# Plasma metabolites of melanoma xenograft-bearing mice fed control or ketogenic diets

Immunocompromised mice carrying one of four human melanoma cell line xenografts (A375, WM3000, WM3311 or WM47) were fed a control diet or one of two ketogenic diets. Both ketogenic diets are very high in fat relative to carbohydrate and protein. One uses long-chain triglycerides (LCT), and the other adds the medium-chain triglycerides C8 and C10 (LCT-MCT). Plasma from cardiac blood was analysed with a targeted kit for amino acids, biogenic amines, bile acids, fatty acids and other small metabolites.

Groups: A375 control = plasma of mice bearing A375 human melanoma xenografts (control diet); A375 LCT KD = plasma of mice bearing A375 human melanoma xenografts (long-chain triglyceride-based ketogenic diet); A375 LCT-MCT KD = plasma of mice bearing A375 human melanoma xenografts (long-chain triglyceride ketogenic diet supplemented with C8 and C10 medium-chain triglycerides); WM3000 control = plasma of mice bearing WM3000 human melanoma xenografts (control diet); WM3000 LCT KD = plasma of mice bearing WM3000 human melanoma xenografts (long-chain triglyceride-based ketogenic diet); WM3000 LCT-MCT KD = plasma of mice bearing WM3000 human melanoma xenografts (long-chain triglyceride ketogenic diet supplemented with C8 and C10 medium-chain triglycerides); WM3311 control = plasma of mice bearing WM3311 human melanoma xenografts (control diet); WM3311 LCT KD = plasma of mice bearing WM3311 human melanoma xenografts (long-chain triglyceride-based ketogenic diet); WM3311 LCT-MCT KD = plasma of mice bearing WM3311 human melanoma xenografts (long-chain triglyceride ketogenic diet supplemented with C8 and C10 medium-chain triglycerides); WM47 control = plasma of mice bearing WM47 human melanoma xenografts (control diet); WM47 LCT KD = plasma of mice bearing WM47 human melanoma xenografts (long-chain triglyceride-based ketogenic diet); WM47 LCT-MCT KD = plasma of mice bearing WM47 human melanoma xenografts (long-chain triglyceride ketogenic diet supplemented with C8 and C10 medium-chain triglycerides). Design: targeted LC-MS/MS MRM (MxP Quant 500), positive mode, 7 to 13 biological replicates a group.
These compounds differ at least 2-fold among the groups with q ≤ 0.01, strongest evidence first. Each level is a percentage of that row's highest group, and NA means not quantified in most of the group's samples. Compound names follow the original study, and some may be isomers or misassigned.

| molecule | A375 control | A375 LCT KD | A375 LCT-MCT KD | WM3000 control | WM3000 LCT KD | WM3000 LCT-MCT KD | WM3311 control | WM3311 LCT KD | WM3311 LCT-MCT KD | WM47 control | WM47 LCT KD | WM47 LCT-MCT KD |
| --- | --- | --- | --- | --- | --- | --- | --- | --- | --- | --- | --- | --- |
| Deoxycholic acid | <1 | <1 | <1 | 8 | 13 | 25 | 11 | 54 | 35 | 18 | 100 | 28 |
| Taurodeoxycholic acid | <1 | <1 | <1 | 4 | 6 | 19 | 10 | 38 | 48 | 13 | 100 | 26 |
| p-Cresol sulfate | 41 | 50 | 29 | 56 | <1 | 12 | 65 | 34 | 15 | 100 | 61 | 32 |
| 5-Aminopentanoic acid | 60 | 69 | 49 | 5 | 22 | 21 | 14 | 16 | 6 | 93 | 100 | 50 |
| Cholic acid | 5 | 4 | 3 | 28 | 45 | 56 | 20 | 25 | 10 | 18 | 100 | 26 |
| Proline betaine | 22 | 34 | 39 | 19 | 30 | 43 | 47 | 54 | 69 | 67 | 75 | 100 |
| Taurochenodeoxycholic acid | 7 | 19 | 25 | 5 | 18 | 35 | 7 | 72 | 34 | 17 | 100 | 85 |
| Carnosine | 89 | 98 | 79 | 40 | 41 | 40 | 84 | 100 | 89 | 21 | 32 | 27 |
| Taurocholic acid | 3 | 18 | 18 | 2 | 16 | 28 | 5 | 54 | 34 | 9 | 100 | 92 |
| EPA | 53 | 86 | 80 | 17 | 43 | 41 | 47 | 100 | 51 | 36 | 75 | 56 |
| Tauromuricholic acid | 4 | 17 | 20 | 2 | 13 | 18 | 6 | 41 | 23 | 8 | 88 | 100 |
| Homoarginine | 68 | 40 | 35 | 100 | 47 | 55 | 60 | 22 | 21 | 48 | 22 | 27 |
| 3-Indolepropionic acid | 42 | 34 | 35 | 24 | 21 | 25 | 32 | 63 | 100 | 24 | 35 | 19 |
| Betaine | 40 | 72 | 57 | 38 | 100 | 80 | 35 | 76 | 55 | 37 | 71 | 61 |
| 1-Methylhistidine | 41 | 99 | 100 | 33 | 67 | 72 | 36 | 49 | 48 | 40 | 56 | 46 |
| Lysine | 88 | 61 | 59 | 100 | 57 | 67 | 82 | 50 | 45 | 74 | 42 | 55 |
| Trigonelline | 100 | 30 | 29 | 58 | 26 | 23 | 33 | 25 | 27 | 38 | 21 | 21 |
| trans-4-Hydroxyproline | 80 | 99 | 92 | 80 | 80 | 100 | 50 | 56 | 50 | 52 | 43 | 42 |
| 2-Aminoadipic acid | 91 | 47 | 52 | 81 | 56 | 53 | 100 | 61 | 60 | 81 | 43 | 45 |
| Valine | 100 | 51 | 50 | 94 | 55 | 52 | 82 | 42 | 44 | 82 | 52 | 51 |
| Aspartic acid | 68 | 50 | 43 | 45 | 27 | 39 | 98 | 100 | 62 | 29 | 29 | 26 |
| Anserine | 87 | 100 | 80 | 50 | 57 | 58 | 86 | 96 | 83 | 31 | 33 | 34 |
| Tetradecanedioic acid | 26 | 51 | 28 | 29 | 100 | 89 | 35 | 92 | 91 | 31 | 94 | 58 |
| 3-Methylhistidine | 50 | 100 | 96 | 51 | 73 | 78 | 48 | 70 | 56 | 64 | 75 | 67 |
| Indoxyl sulfate | 49 | 68 | 45 | 40 | 34 | 44 | 68 | 100 | 98 | 78 | 89 | 73 |
| Threonine | 76 | 62 | 64 | 100 | 53 | 62 | 63 | 50 | 46 | 60 | 42 | 48 |
| Arachidonic acid | 58 | 92 | 76 | 68 | 73 | 92 | 73 | 100 | 65 | 46 | 63 | 45 |
| DHA | 87 | 92 | 92 | 45 | 78 | 80 | 65 | 100 | 62 | 44 | 60 | 48 |
| Isoleucine | 100 | 60 | 57 | 86 | 61 | 62 | 78 | 50 | 49 | 91 | 62 | 57 |
| Succinic acid | 19 | 37 | 38 | 23 | 100 | 83 | 40 | 81 | 64 | 40 | 84 | 57 |
| FA 20:2 | 91 | 38 | 47 | 87 | 43 | 54 | 100 | 70 | 51 | 47 | 47 | 33 |
| Glutamic acid | 69 | 62 | 50 | 54 | 47 | 65 | 84 | 100 | 67 | 40 | 41 | 40 |
| Kynurenine | 98 | 42 | 56 | 63 | 45 | 57 | 86 | 68 | 76 | 100 | 73 | 73 |
| 2-Aminobutyric acid | 57 | 68 | 56 | 53 | 61 | 100 | 64 | 64 | 58 | 59 | 43 | 51 |
| FA 21:1 | 53 | 44 | 54 | 79 | 48 | 57 | 100 | 83 | 95 | 98 | 74 | 57 |
| Choline | 64 | 70 | 63 | 43 | 100 | 87 | 70 | 59 | 53 | 81 | 50 | 45 |
| Phenylacetylglycine | 52 | 77 | 70 | 62 | 48 | 35 | 100 | 26 | 34 | 95 | 61 | 74 |
| Spermidine | 46 | 45 | 41 | 72 | 44 | 66 | 100 | 61 | 48 | 50 | 57 | 44 |
| Histamine | 100 | 51 | 47 | 89 | 37 | 57 | 84 | 84 | 69 | 76 | 68 | 53 |

Valine, isoleucine and lysine are highest in the control-fed mice of every xenograft line and lower on both ketogenic diets. Trigonelline, a plant alkaloid that comes from chow, is also mostly lower on the ketogenic diets. Bile acids such as deoxycholic, taurodeoxycholic and cholic acid peak in the WM47 group on the long-chain ketogenic diet.